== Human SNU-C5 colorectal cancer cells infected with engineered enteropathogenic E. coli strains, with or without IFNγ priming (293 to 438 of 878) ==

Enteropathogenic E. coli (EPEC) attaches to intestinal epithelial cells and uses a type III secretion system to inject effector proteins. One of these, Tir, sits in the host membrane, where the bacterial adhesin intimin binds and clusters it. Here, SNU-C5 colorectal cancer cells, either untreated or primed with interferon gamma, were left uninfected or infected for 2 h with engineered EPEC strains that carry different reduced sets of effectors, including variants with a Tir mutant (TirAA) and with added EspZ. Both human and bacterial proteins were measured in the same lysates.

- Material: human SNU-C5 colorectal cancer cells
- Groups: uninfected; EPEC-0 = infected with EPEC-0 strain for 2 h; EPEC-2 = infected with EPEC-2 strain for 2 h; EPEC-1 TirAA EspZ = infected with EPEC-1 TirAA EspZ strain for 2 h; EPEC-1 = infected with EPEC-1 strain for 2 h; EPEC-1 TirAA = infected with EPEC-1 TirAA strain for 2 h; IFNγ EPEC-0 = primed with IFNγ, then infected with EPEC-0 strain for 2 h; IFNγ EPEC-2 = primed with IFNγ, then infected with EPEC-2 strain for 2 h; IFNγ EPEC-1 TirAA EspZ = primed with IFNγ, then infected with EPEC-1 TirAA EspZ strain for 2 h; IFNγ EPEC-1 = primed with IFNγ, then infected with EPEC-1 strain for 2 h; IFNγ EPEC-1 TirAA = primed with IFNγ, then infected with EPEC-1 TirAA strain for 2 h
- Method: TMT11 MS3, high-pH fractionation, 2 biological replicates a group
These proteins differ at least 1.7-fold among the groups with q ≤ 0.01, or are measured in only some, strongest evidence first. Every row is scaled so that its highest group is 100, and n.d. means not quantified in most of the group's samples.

symbol	name	matched_species	uninfected	EPEC-0	EPEC-2	EPEC-1 TirAA EspZ	EPEC-1	EPEC-1 TirAA	IFNγ EPEC-0	IFNγ EPEC-2	IFNγ EPEC-1 TirAA EspZ	IFNγ EPEC-1	IFNγ EPEC-1 TirAA
lepA	Elongation factor 4	Escherichia coli	n.d.	18	66	88	85	100	20	58	82	73	94
ispG	4-hydroxy-3-methylbut-2-en-1-yl diphosphate synthase (flavodoxin)	Escherichia coli	n.d.	19	72	96	85	100	22	59	89	74	98
wecC	UDP-N-acetyl-D-mannosamine dehydrogenase	Escherichia coli	n.d.	18	64	83	82	100	24	54	73	70	99
HLA-F	HLA class I histocompatibility antigen, alpha chain F	Homo sapiens	25	18	20	18	22	23	76	81	84	79	100
pyrH	Uridylate kinase	Escherichia coli	n.d.	18	64	76	74	100	20	55	74	69	98
rpmD	Large ribosomal subunit protein uL30	Escherichia coli	n.d.	17	64	81	79	100	17	52	76	67	94
infB	Translation initiation factor IF-2	Escherichia coli	n.d.	18	67	93	83	100	20	57	84	73	97
rplW	Large ribosomal subunit protein uL23	Escherichia coli	n.d.	15	53	68	83	100	18	56	65	56	75
tpiA	Triosephosphate isomerase	Escherichia coli	n.d.	18	71	59	78	100	21	64	56	66	98
ftnA	Bacterial non-heme ferritin	Escherichia coli	n.d.	19	76	99	88	100	21	60	88	79	99
metG	Methionine--tRNA ligase	Escherichia coli	n.d.	18	68	78	83	100	19	56	72	74	99
cmk	Cytidylate kinase	Escherichia coli	n.d.	19	61	82	84	100	22	52	80	71	96
tgt	Queuine tRNA-ribosyltransferase	Escherichia coli	n.d.	20	65	92	90	100	24	60	87	76	100
mdoD	Glucans biosynthesis protein D	Escherichia coli	n.d.	17	66	61	86	100	21	57	60	78	99
pheT	Phenylalanine--tRNA ligase beta subunit	Escherichia coli	n.d.	18	69	86	87	100	22	58	79	76	96
lexA	LexA repressor	Escherichia coli	n.d.	20	68	75	86	100	23	60	70	71	97
ompA	Outer membrane protein A	Escherichia coli	n.d.	22	67	81	88	100	23	59	75	75	99
mukF	Chromosome partition protein MukF	Escherichia coli	n.d.	21	69	78	94	100	24	60	81	75	99
hisF	Imidazole glycerol phosphate synthase subunit HisF	Escherichia coli	n.d.	19	56	71	88	100	21	56	68	68	94
znuA	High-affinity zinc uptake system protein ZnuA	Escherichia coli	n.d.	21	50	58	91	97	22	61	64	79	100
glnB	Nitrogen regulatory protein P-II 1	Escherichia coli	n.d.	19	67	75	83	100	19	57	73	74	100
rodZ	Cytoskeleton protein RodZ	Escherichia coli	n.d.	17	69	78	86	99	21	57	75	73	100
glnH	Glutamine-binding periplasmic protein	Escherichia coli	n.d.	16	62	83	78	96	17	50	75	72	100
manX	PTS system mannose-specific EIIAB component	Escherichia coli	n.d.	19	61	71	86	96	19	55	66	75	100
panC	Pantothenate synthetase	Escherichia coli	n.d.	19	70	68	78	97	19	60	64	70	100
sseA	3-mercaptopyruvate sulfurtransferase	Escherichia coli	n.d.	19	62	65	76	92	28	55	63	70	100
ybiS	Probable L,D-transpeptidase YbiS	Escherichia coli	n.d.	18	68	75	84	100	20	59	68	73	98
sucC	Succinate--CoA ligase [ADP-forming] subunit beta	Escherichia coli	n.d.	17	64	100	84	89	20	56	91	72	93
uspE	Universal stress protein E	Escherichia coli	n.d.	16	58	74	81	100	18	49	68	77	99
rnr	Ribonuclease R	Escherichia coli	n.d.	21	65	83	88	98	25	59	76	76	100
yggE	Uncharacterized protein YggE	Escherichia coli	n.d.	20	67	75	84	100	18	53	75	81	98
fklB	FKBP-type 22 kDa peptidyl-prolyl cis-trans isomerase	Escherichia coli	n.d.	20	66	74	84	100	23	59	73	72	100
hldE	Bifunctional protein HldE	Escherichia coli	n.d.	21	72	73	78	97	20	58	68	76	100
rpe	Ribulose-phosphate 3-epimerase	Escherichia coli	n.d.	19	69	77	79	96	19	58	69	77	100
ompF	Outer membrane porin F	Escherichia coli	n.d.	19	64	84	81	100	22	55	76	65	90
pheA	Bifunctional chorismate mutase/prephenate dehydratase	Escherichia coli	n.d.	21	71	84	91	100	20	58	72	80	92
C1R	Complement C1r subcomponent	Homo sapiens	22	16	14	20	13	11	90	96	100	79	87
speB	Agmatinase	Escherichia coli	n.d.	19	69	83	86	100	22	61	75	76	98
slyA	Transcriptional regulator SlyA	Escherichia coli	n.d.	20	64	63	84	100	19	60	57	75	93
acpP	Acyl carrier protein	Escherichia coli	n.d.	18	71	88	85	99	20	61	81	74	100
tolB	Tol-Pal system protein TolB	Escherichia coli	n.d.	20	66	77	85	100	23	58	72	75	95
fes	Iron(III) enterobactin esterase	Escherichia coli	n.d.	18	66	78	75	96	20	60	72	71	100
guaB	Inosine-5'-monophosphate dehydrogenase	Escherichia coli	n.d.	19	67	77	81	100	20	56	74	65	94
kdsA	2-dehydro-3-deoxyphosphooctonate aldolase	Escherichia coli	n.d.	18	69	76	79	98	20	59	70	70	100
mipA	MltA-interacting protein	Escherichia coli	n.d.	16	63	66	83	100	21	56	62	74	93
galE	UDP-glucose 4-epimerase	Escherichia coli	n.d.	17	63	61	76	92	20	51	56	69	100
ZFP36	mRNA decay activator protein ZFP36	Homo sapiens	13	41	39	63	88	60	66	64	80	100	74
fnr	Fumarate and nitrate reduction regulatory protein	Escherichia coli	n.d.	16	65	79	84	100	20	58	70	68	93
clpB	Chaperone protein ClpB	Escherichia coli	n.d.	17	69	68	74	97	20	61	64	68	100
maoP	Macrodomain Ori protein	Escherichia coli	n.d.	19	69	74	82	100	22	61	71	68	94
yihI	Der GTPase-activating protein YihI	Escherichia coli	n.d.	19	66	100	79	90	21	57	96	72	87
glnS	Glutamine--tRNA ligase	Escherichia coli	n.d.	17	68	83	83	100	19	58	75	71	96
rpsC	Small ribosomal subunit protein uS3	Escherichia coli	n.d.	17	64	87	83	100	19	55	78	69	93
nrdF	Ribonucleoside-diphosphate reductase 2 subunit beta	Escherichia coli	n.d.	18	67	65	79	100	21	58	60	74	99
rpsG	Small ribosomal subunit protein uS7	Escherichia coli	n.d.	17	71	90	80	100	19	56	83	70	98
gltX	Glutamate--tRNA ligase	Escherichia coli	n.d.	21	65	76	80	100	19	58	70	72	100
ispA	Farnesyl diphosphate synthase	Escherichia coli	n.d.	19	65	78	77	94	24	54	78	63	100
bamD	Outer membrane protein assembly factor BamD	Escherichia coli	n.d.	18	66	79	86	100	20	57	75	78	97
gcvP	Glycine dehydrogenase (decarboxylating)	Escherichia coli	n.d.	18	70	97	89	100	21	61	87	80	98
frsA	Esterase FrsA	Escherichia coli	n.d.	21	66	72	79	100	21	60	69	73	99
aspA	Aspartate ammonia-lyase	Escherichia coli	n.d.	15	56	77	75	92	18	50	73	71	100
gyrB	DNA gyrase subunit B	Escherichia coli	n.d.	17	68	84	83	100	20	58	79	73	97
hisS	Histidine--tRNA ligase	Escherichia coli	n.d.	18	69	86	82	100	21	58	80	72	92
pyrE	Orotate phosphoribosyltransferase	Escherichia coli	n.d.	24	65	81	82	100	23	60	76	68	97
CEACAM1	Cell adhesion molecule CEACAM1	Homo sapiens	14	16	21	13	17	13	78	78	89	94	100
pgk	Phosphoglycerate kinase	Escherichia coli	n.d.	18	73	58	77	99	21	65	57	64	100
fruB	Multiphosphoryl transfer protein	Escherichia coli	n.d.	20	73	89	88	100	23	66	86	77	98
prfC	Peptide chain release factor RF3	Escherichia coli	n.d.	18	69	94	81	100	21	56	85	74	96
glyA	Serine hydroxymethyltransferase	Escherichia coli	n.d.	20	69	72	85	100	21	59	67	73	100
ybeZ	PhoH-like protein	Escherichia coli	n.d.	19	68	87	85	100	19	59	81	73	100
hflK	Modulator of FtsH protease HflK	Escherichia coli	n.d.	20	65	84	86	100	22	57	79	78	99
rpoA	DNA-directed RNA polymerase subunit alpha	Escherichia coli	n.d.	18	67	88	84	100	20	58	82	71	97
rpiA	Ribose-5-phosphate isomerase A	Escherichia coli	n.d.	20	68	73	80	98	25	60	68	69	100
rraA	Regulator of ribonuclease activity A	Escherichia coli	n.d.	15	69	74	83	100	19	58	72	67	96
purH	Bifunctional purine biosynthesis protein PurH	Escherichia coli	n.d.	17	70	86	79	100	20	60	76	68	94
grcA	Autonomous glycyl radical cofactor	Escherichia coli	n.d.	17	68	58	66	95	20	62	58	56	100
accA	Acetyl-coenzyme A carboxylase carboxyl transferase subunit alpha	Escherichia coli	n.d.	20	68	86	83	95	22	59	79	75	100
rne	Ribonuclease E	Escherichia coli	n.d.	17	67	85	82	100	20	57	78	72	95
mdoG	Glucans biosynthesis protein G	Escherichia coli	n.d.	21	69	78	85	98	23	59	74	73	100
ansB	L-asparaginase 2	Escherichia coli	n.d.	19	77	100	91	79	23	70	93	82	78
ppiB	Peptidyl-prolyl cis-trans isomerase B	Escherichia coli	n.d.	19	70	82	82	100	20	58	77	72	97
gltI	Glutamate/aspartate import solute-binding protein	Escherichia coli	n.d.	16	51	68	80	96	17	40	62	63	100
rlmL	Ribosomal RNA large subunit methyltransferase K/L	Escherichia coli	n.d.	15	67	88	81	100	16	47	82	75	92
rpsA	Small ribosomal subunit protein bS1	Escherichia coli	n.d.	17	67	89	87	100	21	58	82	74	93
malP	Maltodextrin phosphorylase	Escherichia coli	n.d.	18	78	82	88	97	20	69	75	75	100
clpX	ATP-dependent Clp protease ATP-binding subunit ClpX	Escherichia coli	n.d.	19	65	79	83	100	24	58	77	74	99
rplT	Large ribosomal subunit protein bL20	Escherichia coli	n.d.	18	74	97	85	100	20	56	86	74	93
ydcY	Uncharacterized protein YdcY	Escherichia coli	n.d.	17	55	69	88	100	18	49	66	77	98
cysS	Cysteine--tRNA ligase	Escherichia coli	n.d.	18	63	77	83	100	22	61	68	74	95
nrdE	Ribonucleoside-diphosphate reductase 2 subunit alpha	Escherichia coli	n.d.	21	67	65	79	100	22	60	64	72	97
udp	Uridine phosphorylase	Escherichia coli	n.d.	15	58	60	73	92	18	51	61	71	100
glpK	Glycerol kinase	Escherichia coli	n.d.	17	67	100	79	81	20	56	91	70	83
tatA	Sec-independent protein translocase protein TatA	Escherichia coli	n.d.	19	69	76	84	99	21	59	74	74	100
rplK	Large ribosomal subunit protein uL11	Escherichia coli	n.d.	19	68	91	83	100	21	57	83	74	95
yebC	Probable transcriptional regulatory protein YebC	Escherichia coli	n.d.	18	67	81	81	100	20	57	76	71	98
rpmG	Large ribosomal subunit protein bL33	Escherichia coli	n.d.	16	59	77	82	100	18	52	72	59	81
rpoC	DNA-directed RNA polymerase subunit beta'	Escherichia coli	n.d.	18	70	93	83	100	20	59	84	74	96
zwf	Glucose-6-phosphate 1-dehydrogenase	Escherichia coli	n.d.	19	69	75	80	100	22	59	69	71	100
serA	D-3-phosphoglycerate dehydrogenase	Escherichia coli	n.d.	19	61	53	85	100	21	54	51	76	98
yqjH	NADPH-dependent ferric-chelate reductase	Escherichia coli	n.d.	20	72	68	82	100	24	65	65	72	97
uspA	Universal stress protein A	Escherichia coli	n.d.	17	60	70	82	97	20	53	64	69	100
pdxJ	Pyridoxine 5'-phosphate synthase	Escherichia coli	n.d.	22	63	77	83	100	20	56	73	75	98
spoT	Bifunctional (p)ppGpp synthase/hydrolase SpoT	Escherichia coli	n.d.	20	64	79	73	95	23	52	67	71	100
sodA	Superoxide dismutase [Mn]	Escherichia coli	n.d.	16	56	86	86	100	19	50	78	69	87
yqhD	NADPH-dependent aldehyde reductase YqhD	Escherichia coli	n.d.	22	70	78	82	100	21	62	71	73	99
livK	Leucine-specific-binding protein	Escherichia coli	n.d.	15	45	66	79	99	16	39	56	74	100
iscR	HTH-type transcriptional regulator IscR	Escherichia coli	n.d.	27	70	77	79	93	26	55	73	74	100
purB	Adenylosuccinate lyase	Escherichia coli	n.d.	20	70	88	82	100	22	58	79	73	97
fepA	Ferrienterobactin receptor	Escherichia coli	n.d.	18	67	79	82	99	20	56	74	70	100
ISG20	Interferon-stimulated gene 20 kDa protein	Homo sapiens	32	30	28	28	30	28	100	90	87	93	81
glyQ	Glycine--tRNA ligase alpha subunit	Escherichia coli	n.d.	17	63	81	77	100	21	55	73	68	88
trpB	Tryptophan synthase beta chain	Escherichia coli	n.d.	16	47	76	74	100	17	41	69	61	90
efeO	Iron uptake system component EfeO	Escherichia coli	n.d.	18	60	80	86	97	20	51	77	80	100
aas	Bifunctional protein Aas	Escherichia coli	n.d.	15	57	74	72	86	26	42	75	75	100
rlmI	Ribosomal RNA large subunit methyltransferase I	Escherichia coli	n.d.	24	68	88	82	100	22	59	82	72	95
glpA	Anaerobic glycerol-3-phosphate dehydrogenase subunit A	Escherichia coli	n.d.	18	69	32	77	97	21	65	33	68	100
putA	Bifunctional protein PutA	Escherichia coli	n.d.	19	52	71	84	100	22	46	68	78	94
entB	Enterobactin synthase component B	Escherichia coli	n.d.	16	64	67	81	100	19	55	64	68	93
yeaD	Putative glucose-6-phosphate 1-epimerase	Escherichia coli	n.d.	16	64	58	76	100	20	59	58	66	99
miaB	tRNA-2-methylthio-N(6)-dimethylallyladenosine synthase	Escherichia coli	n.d.	21	65	92	87	100	20	58	86	71	84
ompX	Outer membrane protein X	Escherichia coli	n.d.	20	74	83	81	100	22	58	77	81	100
cirA	Colicin I receptor	Escherichia coli	n.d.	19	63	77	93	100	21	53	71	83	99
speA	Biosynthetic arginine decarboxylase	Escherichia coli	n.d.	18	70	83	87	100	21	60	76	78	95
fre	NAD(P)H-flavin reductase	Escherichia coli	n.d.	15	71	87	88	97	20	62	80	80	100
HLA-A	HLA class I histocompatibility antigen, A alpha chain	Homo sapiens	31	28	27	29	33	32	86	81	91	87	100
IFI35	Interferon-induced 35 kDa protein	Homo sapiens	19	19	16	17	18	17	100	95	92	96	92
htpG	Chaperone protein HtpG	Escherichia coli	n.d.	17	66	84	85	100	20	59	79	72	96
ppc	Phosphoenolpyruvate carboxylase	Escherichia coli	n.d.	19	70	76	81	100	21	60	71	71	97
cysD	Sulfate adenylyltransferase subunit 2	Escherichia coli	n.d.	18	47	89	93	87	22	42	84	83	100
ibpA	Small heat shock protein IbpA	Escherichia coli	n.d.	18	63	91	84	100	22	55	80	72	93
mgtA	Magnesium-transporting ATPase, P-type 1	Escherichia coli	n.d.	29	68	80	87	99	22	45	76	77	100
adk	Adenylate kinase	Escherichia coli	n.d.	18	67	79	86	100	19	57	74	74	99
pyrG	CTP synthase	Escherichia coli	n.d.	20	69	87	81	100	21	58	81	72	96
crp	DNA-binding transcriptional dual regulator CRP	Escherichia coli	n.d.	20	61	70	84	100	24	60	67	67	82
mlaC	Intermembrane phospholipid transport system binding protein MlaC	Escherichia coli	n.d.	18	68	78	85	100	20	57	74	73	100
frr	Ribosome-recycling factor	Escherichia coli	n.d.	18	68	85	85	100	21	58	77	74	99
exbD	Biopolymer transport protein ExbD	Escherichia coli	n.d.	16	70	69	81	100	18	57	69	73	96
rnb	Exoribonuclease 2	Escherichia coli	n.d.	17	64	76	81	100	21	57	71	73	94
dolP	Outer membrane lipoprotein DolP	Escherichia coli	n.d.	20	69	75	89	98	24	57	74	77	100
polA	DNA polymerase I	Escherichia coli	n.d.	25	71	78	81	97	32	64	70	75	100
rplL	Large ribosomal subunit protein bL12	Escherichia coli	n.d.	17	69	91	84	100	20	57	86	73	97
trpS	Tryptophan--tRNA ligase	Escherichia coli	n.d.	22	69	80	83	100	22	58	73	77	99
gshA	Glutamate--cysteine ligase	Escherichia coli	n.d.	22	66	73	80	100	20	56	68	69	96
rapZ	RNase adapter protein RapZ	Escherichia coli	n.d.	15	69	80	73	95	22	57	71	66	100
gnsA	Protein GnsA	Escherichia coli	n.d.	18	61	82	85	100	23	55	76	73	97
nuoE	NADH-quinone oxidoreductase subunit E	Escherichia coli	n.d.	17	66	97	90	100	21	62	90	79	98